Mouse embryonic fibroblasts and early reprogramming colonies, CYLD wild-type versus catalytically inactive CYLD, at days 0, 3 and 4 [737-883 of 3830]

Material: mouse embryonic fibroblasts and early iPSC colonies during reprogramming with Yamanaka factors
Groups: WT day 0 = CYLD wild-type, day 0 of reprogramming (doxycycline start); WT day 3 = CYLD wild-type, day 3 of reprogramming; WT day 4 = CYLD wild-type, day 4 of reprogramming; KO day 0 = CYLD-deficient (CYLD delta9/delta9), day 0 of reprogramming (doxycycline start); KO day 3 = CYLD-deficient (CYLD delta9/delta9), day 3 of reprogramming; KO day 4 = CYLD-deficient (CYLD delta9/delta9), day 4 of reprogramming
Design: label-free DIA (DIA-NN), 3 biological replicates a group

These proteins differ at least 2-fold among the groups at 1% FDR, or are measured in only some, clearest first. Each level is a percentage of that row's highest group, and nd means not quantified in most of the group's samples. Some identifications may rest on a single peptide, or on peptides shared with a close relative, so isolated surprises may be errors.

| gene name | protein name | WT day 0 | WT day 3 | WT day 4 | KO day 0 | KO day 3 | KO day 4 |
| --- | --- | --- | --- | --- | --- | --- | --- |
| Thumpd1 | THUMP domain-containing protein 1 | 56 | 100 | 100 | 31 | 47 | 46 |
| Prmt7 | Protein arginine N-methyltransferase 7 | 68 | 100 | 100 | 25 | 37 | 46 |
| Fasn | Fatty acid synthase | 53 | 100 | 95 | 29 | 45 | 44 |
| Rab30 | Ras-related protein Rab-30 | 77 | nd | 18 | 100 | 41 | 35 |
| Arih2 | E3 ubiquitin-protein ligase ARIH2 | 61 | 83 | 100 | 29 | 33 | 37 |
| Furin | Furin | 92 | 22 | 29 | 100 | 30 | 24 |
| Cdh3 | Cadherin-3 | 18 | 44 | 32 | 31 | 100 | 93 |
| Lyn | Tyrosine-protein kinase Lyn | 87 | 21 | 30 | 100 | 43 | 38 |
| Hspbp1 | Hsp70-binding protein 1 | 42 | 98 | 100 | 25 | 50 | 58 |
| Surf2 | Surfeit locus protein 2 | 48 | 93 | 100 | 29 | 50 | 49 |
| Rasa3 | Ras GTPase-activating protein 3 | 69 | 31 | 34 | 100 | 45 | 36 |
| Ccdc43 | Coiled-coil domain-containing protein 43 | 70 | 66 | 100 | 25 | 20 | 28 |
| Sorcs2 | VPS10 domain-containing receptor SorCS2 | 49 | 18 | 16 | 100 | 51 | 25 |
| Gask1b | Golgi-associated kinase 1B | 89 | nd | 20 | 100 | 26 | nd |
| Enoph1 | Enolase-phosphatase E1 | 46 | 91 | 100 | 20 | 40 | 42 |
| Hdhd5 | Haloacid dehalogenase-like hydrolase domain-containing 5 | 100 | 36 | 24 | 21 | 30 | 44 |
| Cox7b | Cytochrome c oxidase subunit 7B, mitochondrial | 77 | 22 | 30 | 100 | 75 | 50 |
| Efl1 | Elongation factor-like GTPase 1 | 67 | 79 | 100 | 30 | 52 | 55 |
| Gprc5a | Retinoic acid-induced protein 3 | 29 | 56 | 86 | 48 | 96 | 100 |
| Fdps | Farnesyl pyrophosphate synthase | 50 | 100 | 100 | 31 | 33 | 26 |
| Oxsr1 | Serine/threonine-protein kinase OSR1 | 40 | 100 | 86 | 25 | 47 | 49 |
| Gsta2 | Glutathione S-transferase A2 | nd | 31 | 100 | 22 | 43 | 45 |
| Por | NADPH--cytochrome P450 reductase | 77 | 28 | 36 | 100 | 54 | 51 |
| Gaa | Lysosomal alpha-glucosidase | 69 | 30 | 36 | 100 | 61 | 42 |
| Man2a1 | Alpha-mannosidase 2 | 71 | 29 | 30 | 100 | 69 | 57 |
| Rnf14 | E3 ubiquitin-protein ligase RNF14 | 67 | 77 | 100 | 26 | 61 | 45 |
| Tbk1 | Serine/threonine-protein kinase TBK1 | 99 | 92 | 100 | 30 | 64 | 65 |
| Lsp1 | Lymphocyte-specific protein 1 | 86 | 28 | 84 | 100 | 32 | 19 |
| Pycr2/Pycr1 | Pyrroline-5-carboxylate reductase 2 | 27 | 55 | 54 | 48 | 100 | 92 |
| Arfgap3 | ADP-ribosylation factor GTPase-activating protein 3 | 100 | 48 | 75 | 43 | 33 | 26 |
| Urah | 5-hydroxyisourate hydrolase | nd | 54 | 100 | nd | 15 | 25 |
| Eef2 | Elongation factor 2 | 52 | 100 | 96 | 26 | 45 | 43 |
| H2-Q7/H2-Q8/H2-Q9 | H-2 class I histocompatibility antigen, Q7 alpha chain | 37 | 28 | 29 | 89 | 100 | 69 |
| Prpf38a | Pre-mRNA-splicing factor 38A | 25 | 64 | 65 | 69 | 92 | 100 |
| Abhd11 | sn-1-specific diacylglycerol lipase ABHD11 | 32 | 77 | 76 | 41 | 94 | 100 |
| Manf | Mesencephalic astrocyte-derived neurotrophic factor | 66 | 30 | 29 | 100 | 62 | 48 |
| L3hypdh | Trans-L-3-hydroxyproline dehydratase | 50 | 74 | 100 | 23 | 77 | 65 |
| Dkk3 | Dickkopf-related protein 3 | 64 | 20 | 26 | 100 | 36 | 28 |
| Man2b2 | Epididymis-specific alpha-mannosidase | 30 | 37 | 66 | 72 | 100 | 74 |
| Wtap | Pre-mRNA-splicing regulator WTAP | 88 | 27 | 25 | 100 | 78 | 84 |
| Thada | tRNA (32-2'-O)-methyltransferase regulator THADA | 64 | 100 | 92 | 17 | 61 | 66 |
| Kctd10 | BTB/POZ domain-containing adapter for CUL3-mediated RhoA degradation protein 3 | 100 | 41 | 49 | 66 | 24 | 24 |
| Smap1 | Stromal membrane-associated protein 1 | 82 | 84 | 100 | 33 | 39 | 32 |
| Aga | N(4)-(beta-N-acetylglucosaminyl)-L-asparaginase | 41 | 26 | 33 | 100 | 82 | 57 |
| Trnt1 | CCA tRNA nucleotidyltransferase 1, mitochondrial | 31 | 100 | 99 | 48 | 91 | 90 |
| Ugp2 | UTP--glucose-1-phosphate uridylyltransferase | 85 | 69 | 100 | 32 | 47 | 38 |
| Kif21a | Kinesin-like protein KIF21A | 100 | 13 | 14 | 72 | 12 | 11 |
| Tspan6 | Tetraspanin-6 | 57 | 25 | 30 | 100 | 71 | 50 |
| Smarcc2 | SWI/SNF complex subunit SMARCC2 | 77 | 28 | 35 | 100 | 42 | 38 |
| Ywhaz/Ywhaq/Ywhab | 14-3-3 protein zeta/delta | 66 | 69 | 100 | 29 | 35 | 32 |
| Tmem120a | Transmembrane protein 120A | 92 | 29 | 30 | 100 | 53 | 60 |
| Mtap | S-methyl-5'-thioadenosine phosphorylase | 62 | 100 | 86 | 24 | 48 | 47 |
| Pin4 | Peptidyl-prolyl cis-trans isomerase NIMA-interacting 4 | 51 | 84 | 100 | 25 | 26 | 31 |
| Brca1 | Breast cancer type 1 susceptibility protein homolog | 23 | 79 | 62 | 27 | 69 | 100 |
| Lamp2 | Lysosome-associated membrane glycoprotein 2 | 43 | 27 | 40 | 100 | 83 | 59 |
| Nif3l1 | NIF3-like protein 1 | 40 | 89 | 100 | 37 | 65 | 66 |
| Lgals9 | Galectin-9 | 27 | 45 | 67 | 31 | 100 | 68 |
| Adgrv1/Ppl | Adhesion G-protein coupled receptor V1 | 34 | 18 | 28 | 100 | 34 | 20 |
| Rhot2 | Mitochondrial Rho GTPase 2 | 30 | 57 | 65 | 55 | 87 | 100 |
| Utp6 | U3 small nucleolar RNA-associated protein 6 homolog | 34 | 56 | 53 | 50 | 81 | 100 |
| Adamtsl4 | ADAMTS-like protein 4 | 39 | nd | 13 | 45 | 100 | 68 |
| Gpr155 | Lysosomal cholesterol signaling protein | nd | 49 | 25 | nd | 78 | 100 |
| Ube2d3/Ube2d2 | Ubiquitin-conjugating enzyme E2 D3 | 77 | 91 | 100 | 25 | 46 | 42 |
| Map4 | Microtubule-associated protein 4 | 94 | 73 | 100 | 46 | 38 | 34 |
| Dpm3 | Dolichol-phosphate mannosyltransferase subunit 3 | 13 | 43 | 37 | 97 | 100 | 76 |
| Nop14 | Nucleolar protein 14 | 37 | 64 | 60 | 50 | 91 | 100 |
| Rtn4 | Reticulon-4 | 73 | 31 | 38 | 100 | 46 | 42 |
| Calr | Calreticulin | 74 | 25 | 38 | 100 | 52 | 45 |
| Gap43 | Neuromodulin | 77 | 22 | 21 | 100 | 42 | 33 |
| Nt5dc2 | 5'-nucleotidase domain-containing 2 | 62 | 40 | 26 | 100 | 89 | 70 |
| Elac2 | Zinc phosphodiesterase ELAC protein 2 | 54 | 96 | 100 | 36 | 61 | 65 |
| Synpo | Synaptopodin | 98 | 25 | 33 | 100 | 45 | 28 |
| Pura | Transcriptional activator protein Pur-alpha | 100 | 39 | 43 | 83 | 38 | 30 |
| Ostf1 | Osteoclast-stimulating factor 1 | 100 | 50 | 68 | 44 | 37 | 30 |
| Paics | Bifunctional phosphoribosylaminoimidazole carboxylase/phosphoribosylaminoimidazole succinocarboxamide synthetase | 53 | 93 | 100 | 31 | 45 | 50 |
| Rpp14 | Ribonuclease P protein subunit p14 | nd | 50 | 54 | 15 | 89 | 100 |
| Sbno1 | Protein strawberry notch homolog 1 | 46 | 100 | 92 | 26 | 62 | 65 |
| Ckap4 | Cytoskeleton-associated protein 4 | 50 | 27 | 30 | 100 | 63 | 48 |
| Ube2v2 | Ubiquitin-conjugating enzyme E2 variant 2 | 21 | 100 | 71 | 17 | 21 | 20 |
| Mgrn1 | E3 ubiquitin-protein ligase MGRN1 | 94 | 25 | 33 | 100 | 46 | 38 |
| Hp1bp3 | Heterochromatin protein 1-binding protein 3 | 61 | 27 | 30 | 100 | 48 | 39 |
| Ddah2 | Putative hydrolase DDAH2 | 48 | 72 | 100 | 30 | 40 | 25 |
| Fkbp1a | Peptidyl-prolyl cis-trans isomerase FKBP1A | 100 | 77 | 94 | 36 | 29 | 22 |
| Fabp3 | Fatty acid-binding protein, heart | 17 | 75 | 100 | nd | 18 | 16 |
| Aasdhppt | L-aminoadipate-semialdehyde dehydrogenase-phosphopantetheinyl transferase | 56 | 100 | 98 | 33 | 67 | 71 |
| Cebpz | CCAAT/enhancer-binding protein zeta | 36 | 58 | 54 | 51 | 87 | 100 |
| Pc | Pyruvate carboxylase, mitochondrial | 51 | 26 | 24 | 100 | 96 | 81 |
| Plekhf2 | Pleckstrin homology domain-containing family F member 2 | 34 | 100 | 93 | 31 | 68 | 73 |
| Ndrg2 | Protein NDRG2 | 100 | 41 | 48 | 19 | 15 | 11 |
| Gspt1 | Eukaryotic peptide chain release factor GTP-binding subunit ERF3A | 59 | 100 | 96 | 27 | 52 | 58 |
| Lap3 | Cytosol aminopeptidase | 36 | 92 | 100 | 32 | 62 | 65 |
| H6pd | GDH/6PGL endoplasmic bifunctional protein | 83 | 24 | 33 | 100 | 60 | 44 |
| Asah1 | Acid ceramidase | 71 | 31 | 38 | 100 | 58 | 52 |
| Washc1 | WASH complex subunit 1 | 100 | 54 | 49 | 55 | 34 | 27 |
| Pdlim2 | PDZ and LIM domain protein 2 | 100 | 34 | 97 | 79 | 35 | 22 |
| Arhgdia | Rho GDP-dissociation inhibitor 1 | 54 | 89 | 100 | 29 | 30 | 27 |
| Q6PIU9 | Uncharacterized protein FLJ45252 homolog | 100 | 61 | 77 | 59 | 39 | 26 |
| Dcaf13 | DDB1- and CUL4-associated factor 13 | 33 | 63 | 49 | 47 | 87 | 100 |
| Asl | Argininosuccinate lyase | 44 | 78 | 100 | 35 | 38 | 36 |
| Atl1/Atl3 | Atlastin-1 | 41 | nd | 14 | 100 | 36 | 21 |
| Antxr2 | Anthrax toxin receptor 2 | 79 | 23 | 38 | 100 | 42 | 35 |
| Flnc | Filamin-C | 100 | 35 | 44 | 80 | 47 | 37 |
| Acot9 | Acyl-coenzyme A thioesterase 9, mitochondrial | 49 | 27 | 29 | 100 | 62 | 48 |
| Txndc15 | Thioredoxin domain-containing protein 15 | 35 | 21 | 31 | 100 | 64 | 68 |
| Nadk2 | NAD kinase 2, mitochondrial | 65 | 33 | 30 | 100 | 79 | 78 |
| Galnt1 | Polypeptide N-acetylgalactosaminyltransferase 1 | 71 | 25 | 31 | 100 | 58 | 51 |
| Cyb5b | Cytochrome b5 type B | 41 | 36 | 32 | 78 | 100 | 79 |
| Hmgn5 | High mobility group nucleosome-binding domain-containing protein 5 | 100 | 13 | 20 | 60 | 36 | 18 |
| Gga1 | ADP-ribosylation factor-binding protein GGA1 | 75 | 100 | 66 | 22 | 31 | 31 |
| Timm21 | Mitochondrial import inner membrane translocase subunit Tim21 | 18 | 56 | 46 | 36 | 89 | 100 |
| Septin5 | Septin-5 | 100 | 51 | 55 | 57 | 47 | 33 |
| Sec22b | Vesicle-trafficking protein SEC22b | 64 | 26 | 35 | 100 | 50 | 42 |
| Scyl2 | SCY1-like protein 2 | 76 | 86 | 100 | 32 | 60 | 69 |
| Mapk13 | Mitogen-activated protein kinase 13 | 43 | 25 | 39 | 100 | 25 | 23 |
| Ndufb1 | NADH dehydrogenase [ubiquinone] 1 beta subcomplex subunit 1 | 40 | 24 | 26 | 100 | 69 | 48 |
| Eppk1 | Epiplakin | 57 | 52 | 100 | 64 | 22 | 30 |
| Hsph1 | Heat shock protein 105 kDa | 50 | 100 | 95 | 29 | 53 | 60 |
| Pitpna/Pitpnb | Phosphatidylinositol transfer protein alpha isoform | 61 | 89 | 100 | 30 | 45 | 32 |
| Dpysl2 | Dihydropyrimidinase-related protein 2 | 52 | 89 | 100 | 33 | 50 | 43 |
| Tmlhe | Trimethyllysine dioxygenase, mitochondrial | 69 | 22 | 31 | 100 | 64 | 50 |
| Ybx1 | Y-box-binding protein 1 | 100 | 29 | 44 | 39 | 21 | 20 |
| Golm2 | Protein GOLM2 | 100 | 27 | 27 | 84 | 68 | 68 |
| Idh1 | Isocitrate dehydrogenase [NADP] cytoplasmic | 71 | 100 | 99 | 39 | 43 | 29 |
| Ddx10 | Probable ATP-dependent RNA helicase DDX10 | 36 | 51 | 52 | 40 | 78 | 100 |
| Pex14 | Peroxisomal membrane protein PEX14 | 69 | 29 | 29 | 100 | 84 | 77 |
| Glrx | Glutaredoxin-1 | 92 | 100 | 95 | 23 | 26 | 20 |
| Prps1l1 | ribose-phosphate diphosphokinase | 39 | 83 | 100 | 26 | 62 | 62 |
| Trim16 | Tripartite motif-containing protein 16 | 100 | 69 | 93 | 49 | 32 | 34 |
| Tfrc | Transferrin receptor protein 1 | 31 | 61 | 58 | 40 | 96 | 100 |
| Mthfd2 | Bifunctional methylenetetrahydrofolate dehydrogenase/cyclohydrolase, mitochondrial | 35 | 68 | 59 | 37 | 77 | 100 |
| Spats2l | SPATS2-like protein | 100 | 40 | 25 | 70 | 44 | 27 |
| Amdhd2 | N-acetylglucosamine-6-phosphate deacetylase | 99 | 77 | 100 | 47 | 35 | 29 |
| Manbal | Protein MANBAL | 27 | 27 | 25 | 100 | 57 | 45 |
| Tnfrsf22 | Tumor necrosis factor receptor superfamily member 22 | 24 | 42 | 24 | 46 | 100 | 93 |
| Bms1 | BMS1 homolog, ribosome assembly protein (Yeast) | 36 | 62 | 62 | 48 | 86 | 100 |
| Tspan3 | Tetraspanin-3 | 20 | 23 | 19 | 100 | 50 | 43 |
| Cyp2j6 | Cytochrome P450 2J6 | 25 | 77 | 77 | 51 | 98 | 100 |
| Eipr1 | EARP and GARP complex-interacting protein 1 | 45 | 78 | 100 | 29 | 54 | 54 |
| Gpnmb | Transmembrane glycoprotein NMB | 89 | 36 | 25 | 100 | 62 | 43 |
| Syngr2 | Synaptogyrin-2 | nd | 29 | 35 | 19 | 100 | 63 |
| Galk1 | Galactokinase | 65 | 100 | 100 | 27 | 80 | 80 |
| Chordc1 | Cysteine and histidine-rich domain-containing protein 1 | 56 | 83 | 100 | 29 | 38 | 42 |
| Sec63 | Translocation protein SEC63 homolog | 69 | 27 | 37 | 100 | 63 | 57 |
| Lrrc40 | Leucine-rich repeat-containing protein 40 | 64 | 100 | 98 | 30 | 53 | 58 |
| Ptpa | Serine/threonine-protein phosphatase 2A activator | 65 | 92 | 100 | 30 | 32 | 31 |
| Steap2 | Metalloreductase STEAP2 | 89 | 23 | 29 | 100 | 37 | 34 |
| Nt5c | 5'(3')-deoxyribonucleotidase, cytosolic type | 52 | 89 | 100 | 25 | 48 | 41 |